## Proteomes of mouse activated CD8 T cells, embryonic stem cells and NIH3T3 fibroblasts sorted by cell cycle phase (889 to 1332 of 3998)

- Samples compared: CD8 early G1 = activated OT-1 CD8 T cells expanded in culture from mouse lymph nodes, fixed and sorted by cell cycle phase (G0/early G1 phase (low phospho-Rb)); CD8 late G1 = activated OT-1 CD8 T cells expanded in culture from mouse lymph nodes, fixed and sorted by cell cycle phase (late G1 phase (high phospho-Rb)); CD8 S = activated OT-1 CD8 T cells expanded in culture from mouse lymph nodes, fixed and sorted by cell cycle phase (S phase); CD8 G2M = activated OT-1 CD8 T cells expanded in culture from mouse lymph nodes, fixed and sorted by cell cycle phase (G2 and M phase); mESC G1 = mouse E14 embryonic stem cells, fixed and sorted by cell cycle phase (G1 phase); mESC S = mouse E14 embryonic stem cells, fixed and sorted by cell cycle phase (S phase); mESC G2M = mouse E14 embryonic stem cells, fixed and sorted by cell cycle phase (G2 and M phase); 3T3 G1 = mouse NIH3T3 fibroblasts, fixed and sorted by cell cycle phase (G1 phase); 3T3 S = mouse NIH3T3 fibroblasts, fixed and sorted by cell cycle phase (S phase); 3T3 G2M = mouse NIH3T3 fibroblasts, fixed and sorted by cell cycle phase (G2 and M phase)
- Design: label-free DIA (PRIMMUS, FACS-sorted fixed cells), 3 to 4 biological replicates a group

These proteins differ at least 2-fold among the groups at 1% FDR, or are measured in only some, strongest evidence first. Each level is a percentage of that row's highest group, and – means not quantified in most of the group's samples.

gene name	CD8 early G1	CD8 late G1	CD8 S	CD8 G2M	mESC G1	mESC S	mESC G2M	3T3 G1	3T3 S	3T3 G2M
Tor1aip2	32	34	32	32	66	68	55	100	99	96
Dnajc7	84	89	89	93	94	94	100	31	33	34
Uchl1	21	22	22	22	92	96	100	–	22	–
Ftl1	24	23	19	16	81	77	80	81	100	81
Mindy1	25	–	26	24	97	100	79	76	77	79
Dnajb14	–	19	24	–	–	–	16	100	96	98
Ndufs3	86	82	79	82	97	97	100	37	40	38
Bod1	21	22	20	22	100	88	83	86	84	91
Pgls	83	77	71	70	33	38	44	93	92	100
Sec14l1	33	32	33	31	90	94	94	100	97	98
Fkbp5	100	86	90	89	39	40	38	32	34	33
Ifi203	100	93	87	85	–	–	–	15	22	16
Acadsb	34	26	26	27	36	34	33	100	85	83
Aarsd1	66	81	97	100	29	46	55	69	76	81
Helz2	100	86	82	86	–	20	15	28	31	29
Npepl1	100	93	96	95	15	22	24	–	–	–
Sash1	31	28	24	26	36	45	48	95	91	100
Tdh	5	47	–	–	79	84	100	86	–	–
Stk24	100	98	93	97	40	39	40	50	52	51
Tle4	39	36	35	39	100	98	99	–	–	17
Fbxo4	38	34	30	27	–	–	–	100	93	94
Suv39h1	74	94	100	97	–	–	–	–	–	19
Junb	52	44	42	43	–	14	12	100	89	81
Rasgrp2	95	97	95	100	28	24	19	–	–	–
Shcbp1	59	76	85	100	33	34	49	18	23	34
Hspa4l	24	22	22	25	–	18	15	96	100	94
Ncoa3	45	46	47	45	94	100	91	23	30	28
Lims1	86	75	72	68	25	24	21	100	93	83
Ccnt2	16	16	17	15	100	89	71	41	42	37
Coa3	22	22	22	21	43	32	35	100	68	66
Galnt3	100	86	86	86	–	–	–	18	–	–
Prdx3	48	41	37	37	44	46	33	99	100	98
Nlrc5	100	89	88	83	–	–	9	7	13	9
Hsp90aa1	61	64	62	59	81	94	100	33	33	33
Abracl	20	18	17	15	4	4	6	100	100	87
Msh2	39	41	41	40	96	100	100	28	31	30
Trex1	100	86	90	86	–	–	12	55	57	42
Amfr	59	70	64	63	33	31	27	98	100	96
Dusp14	–	–	–	–	14	17	15	71	98	100
Tns3	10	–	34	–	97	87	100	55	61	59
Taok3	100	89	85	87	21	21	33	84	84	81
Hmgn3	19	–	15	–	–	–	–	93	100	94
M6pr	100	95	91	94	37	37	30	52	52	48
Hpf1	88	96	100	98	47	47	48	39	39	41
Slc2a3	42	26	28	30	100	96	94	–	–	–
Mtch1	34	35	36	35	35	29	32	96	94	100
Rap2c	100	82	87	81	25	26	28	78	75	79
Zfp62	36	37	39	38	36	100	93	8	11	8
Arhgap5	30	33	34	32	68	77	76	94	98	100
Fis1	41	37	36	35	34	32	34	100	98	94
P4hb	26	25	23	23	22	24	26	85	100	83
Gstm5	–	–	–	–	18	24	22	100	80	79
Lap3	32	34	32	33	91	92	100	64	64	67
Ccdc186	–	–	28	23	50	70	47	92	100	88
Hdac6	30	30	29	30	100	98	87	22	16	18
Smap2	100	91	96	94	30	29	33	40	39	36
Ssbp1	10	10	8	10	74	83	77	93	100	80
Abcc4	30	30	29	27	100	81	95	26	22	33
Parp1	39	38	37	37	84	88	100	27	28	28
Decr2	43	42	38	39	66	75	100	–	–	12
Nagk	40	33	34	31	43	42	42	99	97	100
Ddah1	–	–	–	–	25	29	29	100	99	92
Fdx1	19	18	12	12	27	27	29	71	100	68
Ptgis	–	100	85	49	50	8	9	59	59	63
Fah	34	27	23	23	45	41	36	89	100	96
Tns2	–	–	–	–	–	–	11	97	100	94
Csgalnact2	28	–	–	17	–	–	18	91	100	99
Ppm1a	45	41	39	41	89	98	100	62	62	62
Cmss1	83	85	91	87	71	93	100	35	33	33
Parp2	91	100	99	96	67	48	53	21	23	33
Suz12	52	65	70	70	100	94	90	29	32	32
Esco2	17	38	89	45	–	48	23	100	35	75
Atad2	29	58	100	72	22	49	38	21	70	35
Gng2	100	96	99	100	53	28	15	18	17	19
Scamp2	100	84	80	84	17	20	25	30	30	36
Slc44a2	100	89	93	96	29	24	17	39	38	30
Wdr76	71	88	100	96	89	90	91	23	31	29
Arf4	36	33	32	32	27	30	30	94	100	91
Crot	100	87	82	77	33	35	34	48	48	48
Pik3cg	100	89	88	93	–	34	28	27	25	23
Hectd1	88	98	98	100	31	32	34	67	70	73
Sfr1	30	39	36	35	100	97	95	94	92	84
Myl12b	49	43	39	39	8	8	8	94	100	91
Top2a	48	77	86	100	55	50	57	23	26	43
Stxbp2	100	97	96	98	30	25	31	–	–	–
Fam162a	100	85	85	89	36	22	19	41	36	40
Hsdl2	100	82	81	78	35	29	28	55	56	53
Selenoh	100	96	97	95	94	96	91	63	–	20
Hm13	100	89	84	76	19	19	18	69	52	57
Skp2	–	–	13	14	82	85	100	70	49	62
Limd2	89	100	95	94	–	–	–	19	21	18
Tmem115	100	96	95	97	22	38	38	71	61	66
Myo5a	58	61	60	62	29	30	33	92	94	100
Hprt1	100	87	86	87	–	–	–	39	38	32
Uprt	64	69	66	67	–	27	29	99	100	94
Nfatc2	100	95	95	93	12	23	6	33	8	–
Scamp1	23	21	17	25	33	31	35	98	100	95
Skt	11	–	–	–	100	93	100	33	21	19
Wipi2	40	38	34	35	81	92	92	100	95	92
Nfkb2	97	85	82	86	31	26	27	100	91	84
Rhbdd1	44	38	39	36	–	–	17	100	95	91
Fads2	87	99	94	100	32	31	31	75	86	75
Clcc1	92	97	100	99	37	35	29	78	75	79
Zbp1	100	79	79	84	–	23	20	29	26	25
Dctpp1	17	20	16	17	85	90	100	18	19	15
Nrp1	25	23	26	27	–	–	–	95	100	92
Pml	95	83	86	84	100	95	97	36	34	35
Rab31	–	–	–	–	20	17	17	94	100	96
Strn	93	86	86	89	42	34	37	100	100	97
Rras	44	37	35	31	36	35	32	99	98	100
Ahcyl1	47	44	43	43	31	31	28	100	90	96
Usp28	23	21	21	26	82	86	100	20	25	24
Tnip1	100	90	93	100	34	33	36	35	33	37
Parg	58	56	56	58	95	99	100	40	44	45
Smarcd1	28	29	30	31	98	100	94	21	22	23
Atg3	95	100	90	91	36	34	39	78	76	76
Orc3	37	39	38	40	89	95	100	27	25	27
Nhp2	100	95	86	84	47	62	60	28	30	27
Gna11	23	22	22	22	63	61	62	100	99	91
Coil	32	31	31	31	98	100	100	28	32	31
Tm7sf3	28	22	24	24	100	75	88	36	32	28
Msantd2	20	26	29	25	100	93	83	37	43	42
Hook3	46	46	43	44	28	29	23	100	88	94
Iap	92	96	92	88	–	15	–	75	66	100
Paip1	50	54	51	50	40	38	35	100	100	92
Bcas3	34	32	36	31	94	87	100	50	48	48
Ston1	–	–	–	–	–	–	2	94	99	100
Dmd	27	24	21	25	22	23	27	85	91	100
Rab4a	30	27	28	28	98	100	95	38	38	38
Tanc1	29	23	30	30	80	78	92	97	96	100
Sgo2a	–	14	61	89	–	51	100	–	32	62
Steep1	100	95	92	93	30	29	25	29	33	30
Eef1akmt1	91	100	90	89	–	–	18	–	–	13
Sec63	77	73	69	69	31	26	29	99	100	96
Dhrsx	99	99	98	100	24	32	32	91	95	92
Gnb1	100	83	80	85	29	22	40	72	60	65
Arid1a	67	69	71	72	100	99	93	31	34	31
Pag1	94	98	97	100	–	–	–	20	16	18
Maz	74	83	90	100	44	61	69	15	–	–
Inpp5b	100	98	97	94	39	35	38	41	37	44
Tgoln1	27	29	35	39	68	85	82	95	91	100
Ccar2	100	88	89	89	30	33	31	68	60	66
Mcu	37	33	33	31	26	27	31	100	85	91
Gatad2a	87	95	100	97	78	86	82	37	42	40
Actb/Actg1	100	92	85	88	29	30	34	85	88	87
Comt	79	69	68	68	24	24	24	100	73	80
Nes	9	88	58	36	20	24	23	80	100	83
Ccne1	51	61	52	37	75	100	78	25	29	–
Morf4l1	30	43	41	41	87	100	87	28	28	30
Ktn1	38	38	38	41	87	86	87	98	100	98
Aebp2	69	94	100	98	50	61	58	27	34	35
Mtarc2	55	52	53	56	23	21	24	100	86	92
Nans	100	98	98	94	42	45	47	38	38	37
Trim21	100	91	92	90	18	–	24	–	–	30
Ripor1	47	39	42	37	23	22	29	91	100	93
Prdx2	32	26	26	25	59	60	64	100	99	88
Fbxo22	30	30	29	29	100	95	96	33	29	32
Trim56	100	99	97	95	10	–	21	83	74	86
Nab1	85	81	77	82	–	–	24	90	100	92
Galnt10	14	31	25	36	–	–	35	95	100	89
Nt5c2	47	45	41	42	42	43	45	100	90	95
Tmx4	76	66	67	61	–	20	20	100	73	89
Slc25a30	24	31	32	32	–	–	–	100	100	96
Sin3a	71	73	76	73	97	100	96	36	39	38
Slc25a12	84	79	78	76	27	24	24	100	83	90
Ccnd2	100	26	13	35	–	–	–	31	15	37
Urm1	29	30	26	28	78	70	70	100	93	94
Gyg1	53	59	59	62	35	16	20	71	100	76
Tns1	27	28	26	–	27	25	24	98	100	97
Rcc2	93	100	96	90	86	84	96	40	33	39
Bbc3	100	47	47	46	12	–	–	–	–	–
Ddx47	96	95	96	100	74	79	81	36	35	38
Phf23	31	36	33	33	100	90	84	56	52	48
Syne2	48	49	48	48	35	30	33	90	96	100
Nmi	100	100	95	95	–	–	–	19	21	23
Crk	11	11	11	11	20	19	16	86	100	81
Rac1	100	93	88	95	29	28	27	62	68	66
Bnip2	36	39	37	39	17	19	21	94	78	100
Zmiz1	100	84	88	90	21	19	21	30	31	25
Lpgat1	46	53	52	50	–	–	18	100	95	92
Acy1	32	27	30	25	97	100	91	39	37	36
Acad10	30	20	23	22	87	96	100	36	27	27
Arap1	100	85	83	84	56	56	61	43	34	38
Eif4g3	100	91	88	93	25	33	29	57	55	52
Acta1	73	79	67	70	21	28	31	84	99	100
Fam91a1	43	36	39	33	51	57	57	100	96	97
Llgl2	–	–	–	12	92	100	92	21	22	23
LRWD1	43	49	49	49	84	96	100	21	21	24
Ubl3	100	65	60	57	82	84	99	15	24	22
Dsp	40	24	23	26	20	–	14	100	90	75
Naa50	38	41	39	38	87	97	100	51	55	52
Fyttd1	36	35	31	36	73	92	100	50	52	47
Scd2	88	91	88	100	11	15	14	41	35	38
Ndufa10	100	94	92	93	85	91	86	34	32	31
Madd	100	84	85	82	26	17	14	23	26	26
Klf2	10	8	–	–	96	100	89	–	–	–
Kif15	70	85	91	100	39	39	38	32	31	37
Ralgapa2	15	13	17	16	71	86	100	–	–	91
Phpt1	37	36	34	29	34	32	28	100	80	74
Aifm2	–	23	22	18	95	100	94	93	98	100
Uap1l1	47	45	43	42	46	41	32	100	98	96
Bpnt2	33	33	35	37	36	46	41	97	98	100
Sfn	34	34	35	31	100	98	76	87	88	87
Scfd2	97	98	98	100	33	37	45	57	56	61
Sumo3	20	19	19	19	92	100	91	42	27	–
Zbtb8a	19	22	18	15	–	100	–	–	–	–
Mbnl2	100	87	95	87	–	–	6	55	79	80
Stx17	53	59	64	60	–	–	30	94	94	100
Ccdc90b	23	23	22	24	100	49	60	92	79	71
P3h4	–	–	–	–	32	–	7	94	100	89
Lsr	–	–	14	–	91	100	99	–	–	–
Ptpn12	25	29	28	28	58	52	42	95	100	96
Atxn2	33	34	36	38	85	82	88	93	100	96
Sirt7	95	88	98	100	–	19	17	–	–	–
Arl2	37	36	34	35	46	46	47	100	88	85
Abhd14b	34	21	28	23	55	36	47	100	94	87
Spcs2	100	99	94	95	36	42	40	57	53	57
Ndufa6	55	53	49	48	88	92	100	27	35	32
Cibar1	13	12	7	5	62	100	83	44	41	25
Efcab14	–	–	100	18	–	27	24	79	90	81
Q9CYI0	33	31	30	31	25	38	40	100	81	86
Tjp3	13	12	13	12	–	–	66	100	–	52
Ipo9	34	35	36	35	46	48	50	100	96	98
Gys1	67	53	52	50	37	35	33	100	86	82
Itga9	17	19	12	10	28	28	13	100	58	51
Eps15	78	75	73	73	37	35	32	100	99	94
rp9	91	93	97	100	64	64	65	–	–	23
Svil	68	70	68	67	31	31	28	100	97	95
Cldnd1	83	99	100	99	–	32	28	59	61	53
Micu2	45	60	37	43	–	–	28	100	94	98
Prkar1a	100	91	91	90	26	24	26	48	47	45
Pccb	57	50	49	49	28	32	32	100	89	94
Pcm1	40	41	41	42	100	94	90	99	96	92
Rab3ip	34	35	40	28	67	85	77	95	100	96
Ptpn23	45	43	43	42	74	74	74	94	98	100
Gfpt1	72	72	69	69	30	34	31	100	85	87
Hat1	36	47	52	50	100	92	99	42	46	44
Stub1	36	43	46	44	65	68	63	93	97	100
Lrrc41	46	48	49	56	25	20	21	100	82	86
Vwa8	77	63	62	66	24	26	32	96	90	100
Cd99l2	21	–	17	20	–	–	–	100	88	96
B3glct	–	29	–	–	–	10	–	84	100	75
Mug1	21	24	24	24	92	83	84	91	100	86
Aup1	96	100	94	95	29	32	36	46	49	47
Fasn	99	100	94	93	30	30	32	51	50	52
Palld	–	–	–	–	11	–	12	100	100	96
Pfkm	35	31	32	31	46	46	47	100	79	87
Erbb2	–	–	–	–	15	–	26	100	98	100
Phc3	100	95	92	93	–	–	–	29	39	31
Hps5	100	93	94	99	17	37	47	94	88	92
Ifi35	100	95	92	92	–	–	–	25	20	19
Ifitm3	100	74	69	61	16	20	20	30	24	30
Nek4	19	–	–	25	86	90	100	50	56	45
Prps2	95	100	87	80	52	55	54	35	36	38
Map7d1	69	78	81	83	25	24	20	96	100	90
Rpn2	100	98	96	94	38	33	41	61	57	57
Orc2	51	53	51	52	93	100	88	38	40	38
Dut	83	99	100	95	75	81	73	28	35	28
Ccdc91	19	–	–	–	32	37	37	93	95	100
Rabgef1	67	63	58	58	33	36	37	98	100	99
Setd1b	16	20	19	17	38	49	53	81	100	90
Resf1	30	26	23	31	76	95	100	25	45	31
Abhd16a	98	91	100	100	21	30	43	90	83	70
Hs1bp3	39	–	29	12	86	95	84	94	100	87
Topors	21	27	42	30	87	100	76	25	27	21
Clec2d	100	86	91	92	–	–	–	–	–	14
Sema4b	46	50	48	43	97	100	96	29	–	20
Cyfip2	100	95	92	93	37	35	41	54	55	54
Itsn2	100	95	96	98	33	37	36	63	66	66
Nasp	33	35	35	34	89	100	100	42	45	43
Inpp5f	37	37	34	33	81	95	100	83	85	86
Lsm14b	22	25	26	25	84	92	75	72	100	80
Rnf2	38	36	37	39	100	97	92	53	57	53
Kif2c	37	51	59	71	75	83	100	41	41	63
Plxdc1	95	90	89	100	11	12	17	–	–	–
Usp10	43	47	45	45	89	97	100	40	42	43
Alkbh3	86	95	91	100	28	–	35	72	81	68
Atl3	46	46	45	45	23	20	24	100	84	85
Mcmbp	77	98	100	95	65	74	80	28	32	31
Col1a1	5	24	9	9	22	37	29	100	91	88
Cebpz	75	76	73	72	92	100	97	42	40	39
Osbpl2	100	94	92	93	–	24	31	36	32	41
Abhd5	17	21	20	21	–	–	100	–	–	–
Adgrl2	–	–	–	–	17	23	25	100	89	75
Cdk12	54	50	50	51	100	99	90	37	39	40
Isyna1	57	59	57	54	100	95	97	28	19	22
Stat5b	100	95	94	91	–	–	–	36	38	38
Pfn1	99	100	88	79	28	28	30	58	59	57
Xdh	40	33	33	32	–	–	–	100	90	98
Gpalpp1	100	100	94	92	45	48	35	69	75	67
Rnf25	40	34	42	40	87	96	100	84	87	77
Mga	27	35	33	33	100	94	89	27	24	25
Stambp	94	93	100	91	–	–	17	69	62	70
Rin3	100	94	90	90	–	–	24	–	–	–
Cc2d1b	97	100	98	98	51	51	53	44	40	45
Uba7	100	88	79	81	–	–	–	–	22	28
Pafah1b2	24	23	25	25	23	20	23	93	96	100
Fxr2	36	37	38	38	96	100	92	62	68	65
Acap2	88	70	65	64	30	36	38	100	87	91
Pik3cd	100	87	87	86	27	–	15	36	25	36
Mcl1	34	36	36	32	94	100	89	53	55	59
Irf2bpl	46	48	48	48	98	96	100	30	29	31
Arpc1a	66	62	62	62	95	90	100	39	42	41
Dido1	46	46	46	46	100	97	91	42	43	41
Sel1l	98	88	85	84	43	45	35	97	100	97
Mtap	59	58	55	54	31	29	31	100	84	84
Mdh1	100	92	94	90	35	40	40	69	66	65
Rabep1	51	50	51	52	49	42	41	97	98	100
Suox	48	27	27	30	–	–	22	75	78	100
Sh3kbp1	100	87	86	85	–	–	–	42	41	40
Nt5c3b	91	100	99	98	32	32	38	67	67	67
Plscr3	41	41	38	34	29	23	16	100	84	88
Capn1	100	87	85	83	33	33	28	73	56	62
Irag2	100	86	87	88	18	16	18	–	–	–
Knop1	35	41	39	38	93	100	94	33	34	33
Fyco1	28	28	28	33	49	48	42	93	93	100
Eloc	42	40	37	36	81	84	88	100	98	97
Sinhcaf	24	26	28	29	99	84	100	–	–	–
Sorbs1	18	14	14	35	14	17	17	91	100	91
Septin11	100	94	92	90	42	38	38	79	81	79
Them6	87	99	100	95	32	41	37	29	29	29
Q8R3Y5	85	91	96	100	66	59	56	28	33	28
Pear1	14	12	–	12	–	–	–	89	100	95
Tmed10	98	90	89	84	44	44	39	100	98	94
Emilin2	35	34	28	22	–	–	–	100	94	93
Arpc4	100	97	91	83	25	28	32	55	50	58
Hsp90b1	53	52	48	47	41	44	40	100	95	91
Scly	93	95	100	97	19	20	29	–	–	–
Shc1	45	45	42	47	68	69	64	100	97	86
Celf2	91	95	97	100	–	–	–	28	34	34
Rcn2	15	15	17	16	11	10	10	95	100	76
Ubl7	34	34	32	32	100	81	89	58	61	53
Tmem65	–	–	–	10	30	24	30	100	93	97
Dip2a	26	20	19	28	26	50	55	100	98	92
Rbmx2	94	98	100	99	79	74	71	37	40	42
Gpd1l	100	94	90	90	49	41	40	20	17	19
Myl1	7	7	6	7	9	7	9	73	47	100
Hnrnpul1	100	91	93	95	42	43	38	47	42	42
Nek9	92	84	81	81	32	33	31	99	96	100
Lmnb1	98	100	97	97	60	61	57	31	31	33
Gtf2e1	52	56	50	50	98	100	86	33	37	37
Carmil1	–	11	–	58	95	90	88	97	96	100
Tle3	66	65	63	67	97	91	100	41	42	37
Cntrl	70	77	92	100	26	28	25	–	21	23
Hspb8	–	–	–	–	15	15	18	100	92	93
Ampd2	58	60	55	53	35	35	35	100	94	95
Phf20	–	–	21	27	91	93	100	–	–	–
Rps17	30	31	30	31	92	100	93	67	83	73
Tmem63a	–	–	14	–	–	–	–	89	100	91
Map2k3	50	48	46	44	31	36	39	97	100	95
Pklr	27	28	23	–	51	68	44	98	72	100
Trim47	13	–	–	–	27	15	19	90	100	97
Icam1	34	32	30	28	100	93	73	–	–	–
Tkt	100	96	92	91	45	50	50	33	33	35
Rbm34	56	56	56	53	89	100	95	32	37	34
Mtres1	9	9	8	10	35	43	45	88	100	72
Pdxdc1	48	43	41	41	39	46	44	93	100	95
Lgals3bp	100	71	68	72	–	–	–	16	18	17
Otulin	100	92	85	88	28	26	27	37	38	42
Scrib	34	35	35	36	100	99	98	78	82	85
Eci1	61	49	49	47	40	37	47	97	99	100
Spdl1	–	38	82	100	29	63	83	–	48	78
Mocs1	19	–	–	–	–	–	–	100	78	72
Mybl2	–	26	29	18	60	100	39	–	–	–
B4galt6	30	27	29	29	66	61	58	90	100	93
Cand2	29	34	33	34	54	55	59	94	99	100
Slc3a2	100	97	90	92	38	36	35	39	40	41
Arhgap21	29	30	29	26	100	91	95	96	99	93
Ube2g2	98	98	100	96	39	43	39	96	94	98
Kct2	26	40	30	24	–	–	–	100	80	79
Ctcf	93	95	92	100	71	65	73	42	37	38
Rbck1	98	97	97	100	31	31	29	45	43	40
Slc12a7	35	31	33	33	100	75	70	51	52	49
Tab1	87	81	84	90	28	34	42	94	100	98
Cpne1	70	61	62	62	32	34	32	98	98	100
Dgkz	100	92	91	90	31	30	30	–	–	–
Rbm27	82	80	82	80	98	100	95	45	49	44
Stk4	100	93	90	91	27	31	32	40	46	40
Glmp	100	80	83	83	36	29	32	88	80	81
Irgm1	66	66	61	71	100	90	85	21	20	23
Mgst3	16	15	15	13	35	25	47	100	81	73
Fbxo6	51	42	42	38	51	49	50	100	93	97
Katnal1	100	50	37	41	–	–	17	75	68	97
Gtpbp6	–	–	–	12	88	100	83	100	87	90
Cdc34	38	41	42	41	92	100	99	32	31	32
Usp7	63	61	61	64	89	96	100	36	36	36
Ndufa7	57	54	54	58	100	98	99	24	12	14
Mpc2	37	34	38	35	37	24	39	88	82	100
Tmc8	33	31	34	31	–	–	–	100	99	84
Cbx6	29	48	47	41	–	–	–	96	100	84
Gnpnat1	29	26	25	27	66	98	100	42	43	39
Cfl2	–	–	–	–	22	24	23	88	100	86
Nsun5	71	77	78	77	85	92	100	31	33	34
Pkd2	–	–	–	–	25	30	29	100	78	89
Cdk5rap1	25	22	26	26	82	90	100	28	34	29
N4bp3	–	17	14	16	90	100	70	–	–	–
Cstf2t	43	47	44	47	89	74	78	96	100	99
Vps37c	22	25	26	27	26	28	23	99	100	88
Aida	42	43	43	41	38	33	36	100	98	91
Mterf4	33	35	28	33	93	100	81	70	62	56
Gdi1	47	41	40	43	58	57	55	100	97	97
Elf1	97	96	97	100	–	–	15	31	34	35
Septin9	100	96	89	91	34	35	34	83	68	76
Pdzd8	57	58	63	63	42	44	42	93	98	100
Brsk2	31	52	53	54	87	99	100	19	26	27
Phactr4	32	35	40	39	52	54	45	87	100	94
Nek7	92	87	85	88	28	40	32	100	92	97
Hnrnpf	98	100	97	97	58	60	69	41	47	45
Cep97	99	91	97	100	66	76	78	–	33	24
Tigar	30	32	30	31	100	87	83	–	–	–
Phc1	–	–	–	–	100	97	92	23	37	12
Zwint	36	52	58	62	92	96	100	47	60	60
Rbpms	–	–	–	–	100	81	74	21	24	23
Stag3	19	19	20	–	94	87	100	–	–	–
Nedd9	14	14	16	16	100	84	74	85	67	54
Eml2	100	84	77	79	69	63	66	35	33	39
Strbp	56	62	64	65	88	80	100	33	32	33
Ctif	–	–	–	–	–	–	17	85	90	100
Gpsm1	37	36	31	35	–	–	96	95	94	100
Pcif1	94	91	100	100	36	38	43	62	66	65
Aldh7a1	45	38	39	38	77	83	92	100	94	97
Dcxr	56	27	24	34	–	–	47	100	85	89
Rbis	15	22	23	24	83	88	100	24	41	36
Zmym4	35	38	40	38	99	100	91	54	52	52
Cbx2	25	40	47	42	66	85	100	54	77	62
Ckmt1	11	–	–	–	65	60	36	100	77	80
Sfxn1	100	96	98	97	35	31	29	54	49	52
Lactb2	37	40	37	35	91	100	89	50	54	55
Senp2	18	–	–	27	84	80	100	30	32	40
Gmppb	100	100	91	94	59	66	70	39	38	41
Pebp1	36	34	29	30	72	72	69	100	91	86
Snx6	86	77	74	74	43	40	40	100	97	98
Sepsecs	25	25	27	22	75	64	76	100	78	92
Myo9b	100	93	94	99	38	40	37	88	73	79
Npepps	52	46	43	42	71	76	82	100	91	95
Ppp6r1	100	95	95	98	27	30	28	29	31	29
Ddb2	89	100	100	96	–	42	29	–	–	–
Rnf138	23	27	26	27	76	96	100	–	–	–
Fam76a	100	87	92	87	70	65	60	28	31	39
Fhl3	63	62	62	65	24	23	20	100	81	87
Wipi1	–	–	–	11	–	–	–	100	87	90
Cog2	100	90	90	90	45	38	43	100	95	89
Mtmr2	32	34	33	34	42	48	49	95	98	100
Fam234a	36	25	31	35	94	100	99	93	95	82